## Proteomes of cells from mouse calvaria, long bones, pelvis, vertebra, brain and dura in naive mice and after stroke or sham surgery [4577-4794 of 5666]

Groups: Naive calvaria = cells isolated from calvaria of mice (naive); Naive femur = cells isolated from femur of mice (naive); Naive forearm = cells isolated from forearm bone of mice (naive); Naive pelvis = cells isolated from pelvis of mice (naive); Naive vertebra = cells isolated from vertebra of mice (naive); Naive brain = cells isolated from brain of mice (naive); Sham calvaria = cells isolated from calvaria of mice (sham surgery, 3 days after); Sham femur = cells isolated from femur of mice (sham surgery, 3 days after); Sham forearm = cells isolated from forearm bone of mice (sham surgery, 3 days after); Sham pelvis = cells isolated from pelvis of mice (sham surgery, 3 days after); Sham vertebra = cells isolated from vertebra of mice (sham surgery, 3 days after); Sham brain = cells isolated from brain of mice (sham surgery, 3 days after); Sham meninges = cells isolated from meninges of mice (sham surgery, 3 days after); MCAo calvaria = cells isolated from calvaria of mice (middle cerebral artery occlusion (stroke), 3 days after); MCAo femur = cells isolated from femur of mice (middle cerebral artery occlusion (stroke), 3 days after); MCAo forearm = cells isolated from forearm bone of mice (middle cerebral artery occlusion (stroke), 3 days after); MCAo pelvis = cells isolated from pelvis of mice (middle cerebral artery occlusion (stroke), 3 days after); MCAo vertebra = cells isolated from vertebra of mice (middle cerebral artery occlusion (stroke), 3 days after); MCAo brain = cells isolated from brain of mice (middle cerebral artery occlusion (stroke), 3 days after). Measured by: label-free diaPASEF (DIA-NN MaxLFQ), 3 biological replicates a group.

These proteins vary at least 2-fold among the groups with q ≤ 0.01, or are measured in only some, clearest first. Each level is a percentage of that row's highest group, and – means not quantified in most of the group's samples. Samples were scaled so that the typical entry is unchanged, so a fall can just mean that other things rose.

gene	name	Naive calvaria	Naive femur	Naive forearm	Naive pelvis	Naive vertebra	Naive brain	Sham calvaria	Sham femur	Sham forearm	Sham pelvis	Sham vertebra	Sham brain	Sham meninges	MCAo calvaria	MCAo femur	MCAo forearm	MCAo pelvis	MCAo vertebra	MCAo brain
Pde1a	Dual specificity calcium/calmodulin-dependent 3',5'-cyclic nucleotide phosphodiesterase 1A	73	60	61	64	72	27	48	–	36	–	69	32	–	–	32	–	17	100	41
Exoc1	Exocyst complex component 1	50	48	43	44	41	100	34	41	45	43	40	63	37	86	67	44	46	50	79
Ly6d	Lymphocyte antigen 6D	–	56	73	59	49	–	–	100	89	88	47	–	–	81	67	39	74	76	–
Apobr	Apolipoprotein B receptor	35	68	56	63	47	–	48	99	100	88	75	–	–	54	34	75	66	46	–
Pitrm1	Presequence protease, mitochondrial	83	74	75	73	84	53	94	74	80	82	100	49	93	73	68	74	67	72	58
Pex6	Peroxisomal ATPase PEX6	45	–	57	–	–	38	31	100	59	62	44	82	22	58	11	65	50	43	49
Fhit	Bis(5'-adenosyl)-triphosphatase	–	–	37	56	36	100	–	40	41	42	43	83	100	–	–	43	–	–	88
Rars2	Probable arginine--tRNA ligase, mitochondrial	52	45	44	44	59	68	75	27	38	41	56	42	92	–	100	48	49	54	31
Rsbn1	Lysine-specific demethylase 9	–	–	–	34	–	–	–	58	100	31	–	–	–	–	–	–	28	–	–
Agpat4	1-acyl-sn-glycerol-3-phosphate acyltransferase delta	–	32	–	–	30	73	–	–	–	41	34	100	–	–	82	–	–	–	40
Nt5dc1	5'-nucleotidase domain-containing protein 1	35	45	55	50	41	–	100	52	52	44	45	–	–	47	50	47	49	44	–
Nomo1	BOS complex subunit NOMO1	67	50	48	59	64	46	70	58	53	49	66	69	100	80	75	62	68	68	46
Bank1	B-cell scaffold protein with ankyrin repeats	–	61	72	76	29	–	–	51	100	78	84	–	–	93	38	78	71	62	–
Myo1h	Unconventional myosin-Ih	–	29	–	–	39	31	–	28	22	35	22	19	–	–	100	32	30	35	24
Dysf	Dysferlin	100	20	19	23	34	–	–	22	26	27	37	–	–	–	19	–	21	34	–
Park7	Parkinson disease protein 7 homolog	40	59	60	57	61	55	50	81	81	82	80	77	50	62	47	73	69	65	100
Lypla2	Acyl-protein thioesterase 2	60	48	53	54	51	66	86	45	72	72	66	73	–	44	69	67	71	60	100
Ddx23	RNA helicase	87	80	89	91	71	41	68	100	94	88	69	75	75	57	93	90	77	77	–
Hspa14	Heat shock 70 kDa protein 14	100	83	89	85	69	47	64	91	85	99	79	–	–	86	63	96	96	76	–
Tor1a	Torsin-1A	53	43	58	66	57	36	–	43	35	37	36	25	100	–	89	47	49	38	25
Uqcc1	Ubiquinol-cytochrome c reductase complex assembly factor 1	–	49	46	–	79	100	–	–	–	–	34	74	–	–	–	–	–	49	68
Cse1l	Exportin-2	88	76	86	82	72	72	65	84	82	77	73	58	34	73	92	82	100	90	58
Vav3	Guanine nucleotide exchange factor VAV3	60	65	60	68	50	–	–	58	52	56	47	–	–	–	100	56	62	41	–
Uba3	NEDD8-activating enzyme E1 catalytic subunit	73	45	49	47	49	100	76	49	41	35	41	62	–	54	57	53	59	51	80
Tars1	Threonine--tRNA ligase 1, cytoplasmic	90	61	60	63	58	59	87	66	63	59	61	58	100	85	66	67	64	70	44
Polr2g	DNA-directed RNA polymerase II subunit RPB7	100	55	76	66	59	35	46	60	48	57	44	34	78	78	79	66	77	87	–
Cyp27a1	Sterol 26-hydroxylase, mitochondrial	–	–	–	–	82	–	–	34	–	–	–	–	–	–	–	–	49	100	–
Mtf2	Metal-response element-binding transcription factor 2	–	–	55	28	–	–	–	41	100	63	61	–	–	–	–	60	–	–	–
Xpnpep3	Xaa-Pro aminopeptidase 3	–	–	–	–	–	70	–	30	–	35	33	100	–	–	–	31	32	57	–
Rnpepl1	Aminopeptidase RNPEPL1	–	–	–	–	–	–	–	100	–	99	–	41	–	–	–	77	75	70	36
Cstb	Cystatin-B	47	62	69	56	63	52	50	56	66	61	57	29	28	54	100	59	70	62	54
Vps33b	Vacuolar protein sorting-associated protein 33B	89	50	53	49	56	100	–	41	50	44	41	68	–	–	55	50	59	66	65
Trappc10	Trafficking protein particle complex subunit 10	–	–	41	28	–	100	–	35	52	33	55	67	–	–	–	42	51	–	67
Pkn3	Serine/threonine-protein kinase N3	–	–	–	–	–	100	–	–	–	–	–	42	–	–	–	–	–	–	64
Ppp1r11	E3 ubiquitin-protein ligase PPP1R11	–	49	43	44	34	57	44	56	73	74	72	86	–	–	31	45	31	26	100
Selenof	Selenoprotein F	56	53	60	54	62	37	87	65	89	87	93	94	56	77	100	67	66	50	48
Ankrd29	Ankyrin repeat domain 29	64	–	–	–	–	64	–	52	–	100	74	29	–	–	57	52	38	–	49
Skap2	Src kinase-associated phosphoprotein 2	73	85	85	76	78	–	87	96	100	97	91	–	–	80	60	93	97	81	–
Clasp1	CLIP-associating protein 1	52	61	56	60	61	91	87	54	65	64	53	86	–	49	100	52	54	52	100
Tspan8	Tetraspanin-8	–	54	–	–	45	–	–	30	34	27	55	–	100	–	–	–	–	–	–
Bcap31	B-cell receptor-associated protein 31	69	56	52	55	66	40	39	71	66	61	92	82	88	70	45	100	75	83	52
Parva	Alpha-parvin	–	26	33	–	41	60	90	–	–	–	–	47	100	–	–	33	–	66	74
Chm	Rab proteins geranylgeranyltransferase component A 1	33	26	38	26	36	35	25	27	30	31	28	51	–	–	100	29	39	44	42
Tgoln1	Trans-Golgi network integral membrane protein 1	49	44	37	44	38	44	–	42	50	46	44	100	95	38	61	42	38	28	45
Supt16h	FACT complex subunit SPT16	95	58	64	66	55	–	69	87	76	66	66	33	61	100	53	68	79	83	–
Rpa1	Replication protein A 70 kDa DNA-binding subunit	84	83	100	91	76	–	68	78	71	72	66	–	–	63	72	69	75	47	–
Rab11fip2	Rab11 family-interacting protein 2	–	–	–	–	–	63	–	31	–	–	–	86	–	–	–	–	–	–	100
Prg3	Proteoglycan 3	85	37	42	39	35	–	–	45	61	34	57	–	–	79	48	61	93	100	–
Pelp1	Proline-, glutamic acid- and leucine-rich protein 1	91	59	80	54	60	40	100	61	56	54	50	–	–	–	88	59	76	48	–
Ica1	Islet cell autoantigen 1	–	–	–	–	–	100	–	–	–	–	–	97	–	–	–	–	–	–	48
G3bp2	Ras GTPase-activating protein-binding protein 2	64	100	91	93	71	39	82	79	82	86	87	58	79	71	85	81	77	65	69
RtcA	RNA 3'-terminal phosphate cyclase	75	63	91	71	76	79	52	80	48	71	78	49	–	100	94	95	83	78	41
Znf326	DBIRD complex subunit ZNF326	33	61	55	46	37	37	–	58	48	43	38	57	100	–	–	37	39	36	–
Rassf5	Ras association domain-containing protein 5	–	59	66	57	46	–	–	64	55	68	60	–	–	–	–	85	91	100	–
Faf1	FAS-associated factor 1	71	98	100	87	76	45	53	91	89	82	67	54	–	74	99	94	83	61	55
Fiz1	Flt3-interacting zinc finger protein 1	–	85	83	91	–	–	–	98	82	100	41	–	–	–	–	–	–	–	–
Hspa13	Heat shock 70 kDa protein 13	78	51	42	52	59	52	90	57	47	49	48	72	100	80	66	49	53	57	49
Tha1	L-threonine aldolase	–	64	56	62	100	78	–	40	30	50	62	61	99	–	59	–	61	75	76
Ppil4	Peptidyl-prolyl cis-trans isomerase-like 4	33	35	36	35	29	–	35	38	32	30	27	–	–	31	100	36	33	26	23
Stard7	StAR-related lipid transfer protein 7, mitochondrial	–	–	–	–	–	28	–	–	–	–	–	–	–	–	100	27	32	–	39
Sytl2	Synaptotagmin-like protein 2	–	47	38	34	59	48	75	53	69	65	90	89	–	72	75	50	88	–	100
Gpatch11	G patch domain-containing protein 11	–	74	50	60	50	–	–	52	56	64	40	–	–	–	100	44	57	28	–
Atp13a1	Endoplasmic reticulum transmembrane helix translocase	81	54	60	58	61	65	100	60	61	58	56	79	89	67	45	66	59	69	53
Rab9a	Ras-related protein Rab-9A	59	95	86	100	68	56	56	90	78	91	74	52	44	60	42	71	78	48	72
Cyp20a1	Cytochrome P450 20A1	75	43	48	36	70	–	100	48	44	39	37	–	92	–	79	53	46	47	–
Ube2q1	Ubiquitin-conjugating enzyme E2 Q1	51	44	44	46	42	42	77	57	88	62	66	57	–	–	100	48	55	35	40
Nrxn1	Neurexin-1	–	–	–	–	–	100	–	–	–	–	–	83	–	–	–	–	–	29	92
Mrpl57	Large ribosomal subunit protein mL63	33	69	43	67	71	38	48	54	72	76	100	38	–	–	–	39	45	39	56
Entpd2	Ectonucleoside triphosphate diphosphohydrolase 2	–	–	–	–	67	88	–	–	–	–	42	100	–	–	–	–	–	48	94
Tmed8	Protein TMED8	–	–	73	–	–	100	–	–	–	34	31	48	–	–	–	–	–	–	71
Zranb1	Ubiquitin thioesterase Zranb1	66	47	60	60	47	–	68	84	50	39	47	–	–	100	59	94	74	76	–
Vps4a	Vacuolar protein sorting-associated protein 4A	41	63	58	67	60	78	36	73	76	76	56	88	–	49	61	48	55	56	100
Bag2	BAG family molecular chaperone regulator 2	60	100	77	90	72	60	–	65	67	59	64	60	–	62	27	81	63	62	89
H1f10	H1 histone family, member X	–	–	–	–	40	84	–	27	–	29	–	–	100	–	46	31	–	55	60
Bud13	BUD13 homolog	–	39	30	33	26	–	–	23	19	25	26	–	–	–	100	31	35	–	–
Tsn	Translin	88	89	97	93	81	66	83	80	73	70	76	71	44	68	89	92	100	75	76
Upf3b	UPF3 regulator of nonsense transcripts homolog B (yeast)	–	80	65	100	82	46	–	99	75	92	54	45	–	–	99	63	59	34	59
Cyba	Cytochrome b-245 light chain	62	39	37	48	44	–	55	100	73	61	89	–	–	96	89	61	74	98	–
Hgh1	Protein HGH1 homolog	100	60	64	56	61	–	–	46	39	46	59	–	–	–	53	38	46	28	38
Ermn	Ermin	–	–	–	–	–	35	–	–	–	–	51	91	–	–	–	–	–	–	100
Prss34	Mast cell protease-11	100	46	41	64	60	–	96	53	45	52	70	–	–	67	51	65	63	49	–
Ptpn4	Tyrosine-protein phosphatase non-receptor type 4	–	–	–	–	–	41	–	–	–	–	–	34	–	–	–	–	–	–	100
Gspt2/Gspt1	Eukaryotic peptide chain release factor GTP-binding subunit ERF3B	77	79	84	74	66	72	87	81	58	68	64	48	–	88	100	90	86	78	53
Mavs	Mitochondrial antiviral-signaling protein	44	57	59	72	72	37	–	65	70	80	100	34	82	67	47	58	48	59	–
Ttc4	Tetratricopeptide repeat protein 4	–	100	43	79	61	–	–	46	52	45	41	46	–	–	–	69	–	–	–
Dock11	Dedicator of cytokinesis protein 11	63	48	51	47	49	24	100	49	59	53	43	–	–	55	63	52	61	66	46
Aldh18a1	Delta-1-pyrroline-5-carboxylate synthase	85	81	85	83	90	71	56	73	66	91	83	48	77	50	79	83	100	82	47
Tspan6	Tetraspanin-6	–	–	–	–	–	32	–	–	–	–	–	97	–	–	–	–	–	–	100
Plin4	Perilipin-4	–	–	–	–	93	–	–	–	33	–	91	100	–	–	–	28	–	93	96
Fbxo22	F-box only protein 22	86	69	82	73	64	64	85	68	77	65	57	36	–	83	100	73	81	87	35
Mrps18b	Small ribosomal subunit protein mS40	–	60	52	48	56	51	–	51	56	52	85	100	–	–	72	46	–	65	77
Prpf31	U4/U6 small nuclear ribonucleoprotein Prp31	52	92	71	97	67	–	68	50	54	48	46	–	35	67	100	64	58	55	–
Exosc7	Exosome complex exonuclease RRP42	19	25	14	15	16	–	–	16	20	13	14	–	–	–	100	15	18	13	–
Nup93	Nuclear pore complex protein Nup93	100	96	96	86	84	58	75	93	90	86	73	58	87	81	85	98	97	75	46
Gnpda2	Glucosamine-6-phosphate deaminase 2	–	–	42	–	–	100	–	–	–	–	44	46	–	–	–	39	27	–	–
Prss57	Serine protease 57	–	31	–	44	–	–	–	81	73	83	52	–	–	–	100	68	94	62	–
Orm1	Alpha-1-acid glycoprotein 1	44	60	67	59	69	–	33	19	41	58	58	–	21	35	37	57	100	79	–
Pdzd8	PDZ domain-containing protein 8	50	57	53	52	57	56	100	50	55	57	62	58	63	94	66	55	52	64	46
Sgsm1	Small G protein signaling modulator 1	–	50	79	73	77	51	–	–	85	73	54	43	–	–	100	71	75	–	40
Lrrfip2	Leucine-rich repeat flightless-interacting protein 2	31	89	63	81	65	42	37	100	76	82	60	82	–	33	–	68	59	47	91
Adi1	Acireductone dioxygenase	72	85	85	83	71	56	83	70	67	67	54	–	–	42	77	100	81	74	38
Nup98	Nuclear pore complex protein Nup98-Nup96	78	66	60	57	56	40	82	56	60	53	54	40	100	51	88	55	62	52	41
Svil	Supervillin	76	91	84	85	85	–	78	100	94	100	89	–	69	76	83	100	90	98	–
Txndc12	Thioredoxin domain-containing protein 12	43	57	62	57	60	41	50	73	100	91	69	37	60	47	42	49	59	54	76
Arfip1	Arfaptin-1	43	53	54	53	42	55	–	46	44	40	51	72	–	67	100	62	71	71	60
Cdc42bpa	Serine/threonine-protein kinase MRCK alpha	34	62	53	61	92	73	–	100	51	55	62	75	76	–	42	47	41	39	52
Tm9sf4	Transmembrane 9 superfamily member 4	90	71	66	67	80	–	68	70	54	49	63	73	100	55	48	83	85	73	–
Rbm12b2/Rbm12b1	RNA-binding protein 12B-B	–	71	67	66	62	–	–	56	66	70	55	–	–	–	100	53	60	36	–
Ddx27	Probable ATP-dependent RNA helicase DDX27	–	52	45	50	42	–	–	69	62	57	45	–	–	–	100	50	55	72	–
Stmn3	Stathmin-3	–	–	–	–	–	44	–	–	–	–	–	85	–	–	–	–	–	–	100
Rad54b	DNA repair and recombination protein RAD54B	41	100	58	77	56	–	–	65	33	37	27	–	–	62	22	44	35	28	–
Tmem94	Transmembrane protein 94	–	–	–	–	–	100	–	–	34	–	50	75	–	–	–	–	–	–	66
Smg6	Telomerase-binding protein EST1A	–	68	100	41	–	–	–	72	52	47	49	–	–	–	–	38	–	–	–
Tmem87a	Transmembrane protein 87A	47	35	31	29	27	–	–	31	33	27	43	28	–	–	100	34	37	38	–
Nrf1	Nuclear respiratory factor 1	57	85	84	100	75	–	48	78	76	81	64	–	–	37	62	77	87	60	–
Urm1	Ubiquitin-related modifier 1	44	100	83	78	59	68	42	78	75	92	66	49	–	44	70	62	80	57	95
Tal1	T-cell acute lymphocytic leukemia protein 1 homolog	–	100	46	70	42	–	–	73	61	51	47	–	–	–	29	39	49	–	–
Pla2g7	Platelet-activating factor acetylhydrolase	–	87	40	–	–	–	–	78	75	77	83	42	–	80	68	77	100	98	52
Rab44	Ras-related protein Rab-44	60	96	81	88	65	–	71	81	100	94	89	–	–	63	43	78	86	60	68
Elavl2/Elavl3/Elavl4	ELAV-like protein 2	–	–	–	–	–	46	–	–	–	–	–	34	–	–	–	–	–	–	100
Znf106	Zinc finger protein 106	–	–	44	–	43	29	100	38	48	40	47	45	–	–	–	–	38	54	30
Tesc	Calcineurin B homologous protein 3	–	–	33	–	–	76	–	–	51	–	39	63	–	–	–	–	–	–	100
Commd9	COMM domain-containing protein 9	73	80	89	73	76	85	–	36	63	62	57	86	–	48	81	73	61	63	100
Nat8l	N-acetylaspartate synthetase	–	–	–	–	–	100	–	–	–	–	–	62	–	–	–	–	–	–	35
Racgap1	Rac GTPase-activating protein 1	–	65	65	72	52	–	–	55	46	41	37	–	–	–	100	62	56	50	–
Ctnnd2	Catenin delta-2	–	–	–	–	–	47	–	–	–	–	–	85	–	–	–	–	–	–	100
Acox3	Peroxisomal acyl-coenzyme A oxidase 3	79	58	48	48	59	50	100	57	65	62	65	–	–	87	83	67	73	71	33
Hpgds	Hematopoietic prostaglandin D synthase	–	44	100	92	80	–	–	44	38	54	51	–	–	–	53	47	–	50	31
Jagn1	Protein jagunal homolog 1	–	–	31	–	64	100	–	41	59	43	70	86	–	–	–	–	38	–	54
Chmp3	Charged multivesicular body protein 3	62	78	70	78	65	88	35	64	60	60	49	66	54	40	59	63	76	71	100
Nrde2	Nuclear exosome regulator NRDE2	–	–	71	–	–	–	–	43	57	59	34	–	–	–	–	79	100	–	–
Casd1	N-acetylneuraminate (7)9-O-acetyltransferase	–	–	–	–	–	–	–	–	–	–	–	–	–	100	–	–	44	37	–
Hbq1b	Globin d1	53	58	38	61	39	–	–	48	53	35	21	–	–	65	100	56	49	45	–
Get3	ATPase GET3	55	55	62	60	60	100	48	51	50	53	52	76	49	57	88	49	62	58	92
Tmem214	Transmembrane protein 214	41	58	75	68	59	38	–	72	82	79	80	61	–	–	73	68	69	100	28
Isoc1	Isochorismatase domain-containing protein 1	100	59	71	68	76	35	42	59	60	59	61	34	49	62	51	57	68	69	32
Micu2	Calcium uptake protein 2, mitochondrial	–	–	58	30	99	–	–	100	67	74	98	–	–	–	86	57	64	95	–
Rnf2	E3 ubiquitin-protein ligase RING2	84	80	82	91	78	30	–	74	64	85	75	79	–	100	–	62	94	36	73
Ksr1	Kinase suppressor of Ras 1	–	30	46	37	38	81	–	44	43	55	37	100	–	–	31	54	53	38	64
Mdga2	MAM domain-containing glycosylphosphatidylinositol anchor protein 2	–	–	68	–	–	41	–	–	–	–	100	59	–	–	–	–	–	–	35
Dhrs7b	Dehydrogenase/reductase SDR family member 7B	–	36	57	52	59	100	64	50	60	61	85	82	64	–	63	36	55	47	66
Polr1a	DNA-directed RNA polymerase I subunit RPA1	–	51	–	43	–	–	–	39	41	45	28	–	–	–	100	72	55	42	–
C5	Complement C5	44	53	58	59	44	42	87	34	37	38	38	–	–	100	44	33	42	36	–
Wdr45	WD repeat domain phosphoinositide-interacting protein 4	–	61	69	72	56	100	–	42	72	47	55	82	–	–	35	47	49	–	61
Abca3	Phospholipid-transporting ATPase ABCA3	–	–	58	–	–	100	–	38	47	46	52	–	–	–	–	–	–	–	–
Znf143	Zinc finger protein 143	–	63	66	67	59	–	–	80	67	100	83	–	–	–	–	28	63	–	–
Entpd5	Ectonucleoside triphosphate diphosphohydrolase 5	74	53	58	56	62	46	–	36	40	49	46	–	–	–	91	42	58	100	31
Dhcr7	7-dehydrocholesterol reductase	–	–	–	–	–	69	–	–	–	–	34	100	–	–	–	–	–	–	58
Rnf123	E3 ubiquitin-protein ligase RNF123	80	100	76	88	66	67	–	77	62	74	57	48	–	47	47	55	53	44	40
Tmem40	Transmembrane protein 40	57	54	41	34	31	–	84	42	57	39	35	–	–	50	100	38	42	51	–
Orc6	Origin recognition complex subunit 6	55	92	69	88	73	–	–	100	79	81	61	–	–	–	42	69	58	50	–
Psmd13	26S proteasome non-ATPase regulatory subunit 13	72	60	67	67	58	66	65	64	60	54	60	50	49	88	70	100	91	78	67
Sirpb1b	Signal-regulatory protein beta 1B	–	–	–	–	–	–	–	36	–	–	31	–	–	–	100	–	49	–	–
Rap2c	Ras-related protein Rap-2c	36	58	48	54	54	57	37	72	60	69	52	100	–	82	85	80	80	63	81
Gid8	Glucose-induced degradation protein 8 homolog	67	100	82	87	77	50	55	51	63	69	63	40	–	46	44	64	70	45	80
Pigk	GPI-anchor transamidase	94	73	67	67	96	66	35	42	35	56	65	79	–	100	–	95	80	65	37
Atl2	Atlastin-2	77	54	65	58	70	97	83	50	49	48	74	89	–	83	100	59	58	76	70
Lyrm4	LYR motif-containing protein 4	51	77	59	74	100	74	45	47	43	46	66	92	73	50	55	64	66	64	96
Hdac3	Histone deacetylase 3	94	63	67	53	93	68	–	66	86	70	85	30	–	80	84	48	72	100	37
Col25a1	Collagen alpha-1(XXV) chain	–	–	28	30	51	–	–	100	65	79	59	51	–	83	43	55	54	–	–
Ttf2	Transcription termination factor 2	–	38	29	41	–	–	–	54	75	65	50	–	–	–	100	39	44	–	–
Cops5	COP9 signalosome complex subunit 5	72	53	57	55	56	100	47	40	48	42	44	62	62	54	65	56	54	48	84
Cstf1	Cleavage stimulation factor subunit 1	–	34	58	53	42	–	100	39	50	42	48	–	–	51	26	39	42	39	–
Sh3bgrl2	SH3 domain-binding glutamic acid-rich-like protein 2	–	–	–	–	–	100	–	–	–	–	–	35	–	–	–	–	–	–	49
Igf1r	Insulin-like growth factor 1 receptor	–	–	–	–	–	45	–	41	39	34	31	66	–	–	100	41	–	–	53
Npepl1	Probable aminopeptidase NPEPL1	68	53	80	54	56	37	46	59	59	58	59	29	–	68	100	57	70	71	37
Ints5	Integrator complex subunit 5	44	46	51	39	44	–	77	42	53	50	42	–	–	49	100	41	53	43	–
Ssbp3	Single-stranded DNA-binding protein 3	100	86	100	78	90	–	–	65	61	54	45	–	–	–	32	53	68	53	–
H2-Q10	H-2 class I histocompatibility antigen, Q10 alpha chain	81	91	90	85	84	–	46	100	71	97	72	–	27	96	58	86	90	62	–
Psen1	Presenilin-1	100	60	55	54	66	59	–	55	32	37	51	62	–	–	–	71	77	86	53
Ephb4	Ephrin type-B receptor 4	–	–	–	–	91	–	–	–	–	31	100	–	–	–	–	–	–	–	–
Znf622	Cytoplasmic 60S subunit biogenesis factor ZNF622	–	49	64	50	36	–	38	75	96	80	57	–	–	–	100	57	70	55	–
Wdr20	WD repeat-containing protein 20	–	–	–	33	–	64	–	–	–	–	–	93	–	–	–	–	–	–	100
Irf5	Interferon regulatory factor 5	55	67	65	63	69	–	32	65	57	75	55	–	–	55	100	58	61	68	–
Mcat	Malonyl-CoA-acyl carrier protein transacylase, mitochondrial	58	39	41	38	65	77	–	32	31	36	47	65	100	43	60	44	55	63	75
Borcs7	BLOC-1-related complex subunit 7	–	62	49	60	60	78	–	49	48	43	41	75	–	–	38	48	53	–	100
Fcgr1	High affinity immunoglobulin gamma Fc receptor I	91	58	61	67	74	–	–	78	46	58	57	–	100	–	75	56	52	65	30
Agr2	Anterior gradient protein 2 homolog	–	38	–	–	–	75	–	35	–	69	100	–	–	–	–	–	–	–	86
Mipep	Mitochondrial intermediate peptidase	–	–	–	48	82	83	–	39	61	58	100	87	–	–	–	64	88	89	57
Asic1	Acid-sensing ion channel 1	40	63	57	53	47	38	–	93	45	34	41	52	–	–	46	77	66	41	100
Map3k21	Mitogen-activated protein kinase kinase kinase 21	–	–	–	–	–	–	–	30	–	–	–	100	–	–	–	–	–	–	74
Gabrb1	Gamma-aminobutyric acid receptor subunit beta-1	–	–	–	–	–	100	–	–	–	–	–	66	–	–	–	–	–	–	43
Clcn2	Chloride channel protein 2	–	57	–	33	–	100	–	39	–	–	39	51	–	–	–	40	54	–	86
Cd79a	B-cell antigen receptor complex-associated protein alpha chain	90	62	65	56	35	–	72	42	37	65	39	–	–	100	70	69	77	59	–
Tmem143	Transmembrane protein 143	–	–	40	–	96	66	–	–	–	43	83	–	–	–	–	–	38	100	43
Sap18	Histone deacetylase complex subunit SAP18	44	71	84	66	60	36	59	66	76	69	86	65	65	63	86	100	78	65	62
Wdr33	pre-mRNA 3' end processing protein WDR33	54	88	83	86	57	–	–	100	83	69	68	35	–	–	92	61	59	47	50
Sec13	Protein SEC13 homolog	100	66	67	81	76	58	93	70	73	74	79	51	90	78	51	67	77	67	40
Tmem165	Putative divalent cation/proton antiporter TMEM165	56	34	53	–	47	–	–	94	100	68	76	–	–	69	–	65	65	–	–
Rsrc1	Serine/Arginine-related protein 53	–	89	70	61	59	–	–	100	55	73	62	–	–	–	54	46	59	38	–
Cog4	Conserved oligomeric Golgi complex subunit 4	–	52	69	74	58	–	–	72	83	56	44	–	–	100	45	63	77	69	–
Pycr3	Pyrroline-5-carboxylate reductase 3	73	64	77	78	61	96	48	95	100	77	81	43	–	36	76	66	83	72	79
Strada	STE20-related kinase adapter protein alpha	–	–	–	–	–	51	–	–	–	–	100	30	–	–	–	–	–	–	39
Cndp2	Cytosolic non-specific dipeptidase	77	89	83	91	82	78	60	67	67	70	59	65	47	70	42	86	90	67	100
Zeb1	Zinc finger E-box-binding homeobox 1	38	57	39	56	52	52	–	56	35	33	45	42	40	51	44	100	83	61	46
Usp47	Ubiquitin carboxyl-terminal hydrolase 47	89	72	78	69	67	81	81	79	81	67	64	40	100	63	73	69	74	71	54
Spryd7	SPRY domain-containing protein 7	–	–	–	–	–	57	–	47	41	–	51	100	–	–	–	–	–	–	52
Prmt1	Protein arginine N-methyltransferase 1	100	63	70	63	61	67	63	67	51	48	49	35	59	64	52	51	57	64	35
Sec14l2	SEC14-like protein 2	26	30	23	29	21	43	21	23	25	20	22	33	–	40	100	24	24	19	39
Ercc6l	DNA excision repair protein ERCC-6-like	–	96	100	100	82	–	–	93	90	98	73	–	–	50	70	78	95	88	–
Txndc11	Thioredoxin domain-containing protein 11	45	49	44	44	40	36	38	50	44	38	40	68	31	52	76	74	63	51	100
Lrp1b	Low-density lipoprotein receptor-related protein 1B	73	83	65	85	80	84	62	–	–	44	75	39	100	–	–	34	46	55	70
Mturn	Maturin	–	35	44	–	–	78	–	–	–	35	–	100	–	–	–	–	–	–	96
Wdfy4	WD repeat- and FYVE domain-containing protein 4	57	30	35	33	26	16	33	24	25	23	23	–	100	32	34	30	32	30	–
Lyn	Tyrosine-protein kinase Lyn	49	45	43	49	48	–	54	48	56	54	58	23	100	57	65	50	63	52	–
Irgm2	Immunity-related GTPase family M protein 2	–	–	–	–	33	–	–	65	–	99	100	–	–	–	–	–	–	–	–
Dtd2	D-aminoacyl-tRNA deacylase 2	–	–	–	–	–	–	–	39	45	–	71	–	–	–	–	100	52	–	–
Fam50a	Protein FAM50A	49	100	81	88	72	–	86	93	78	83	81	–	–	–	72	72	57	54	–
Olfm2	Noelin-2	–	–	–	–	–	66	–	–	–	–	–	99	–	–	–	–	37	–	100
Relb	Transcription factor RelB	26	52	37	50	52	–	–	81	77	79	91	–	–	65	64	100	59	57	–
E2f4	Transcription factor E2F4	70	100	91	88	84	–	–	88	62	66	59	–	–	68	63	55	61	39	–
Slc1a5	Neutral amino acid transporter B(0)	100	89	49	90	87	–	–	60	59	73	63	–	–	39	38	52	46	51	–
Snx15	Sorting nexin-15	–	70	61	62	53	72	–	73	49	44	37	80	–	–	57	47	41	51	100
Isy1	Pre-mRNA-splicing factor ISY1 homolog	–	100	67	82	65	–	–	67	72	74	58	–	–	–	84	82	70	66	33
Mrpl44	Large ribosomal subunit protein mL44	92	65	68	72	100	77	–	49	55	65	93	–	–	–	–	65	54	90	65
Mcm3	DNA replication licensing factor MCM3	82	87	76	82	68	–	61	96	76	83	67	–	–	72	63	100	79	67	–
Psma2	Proteasome subunit alpha type-2	73	52	60	48	56	65	59	36	40	37	52	60	58	100	41	67	76	76	55
Emc3	ER membrane protein complex subunit 3	95	56	81	62	74	99	63	53	63	56	64	71	62	–	100	43	77	55	40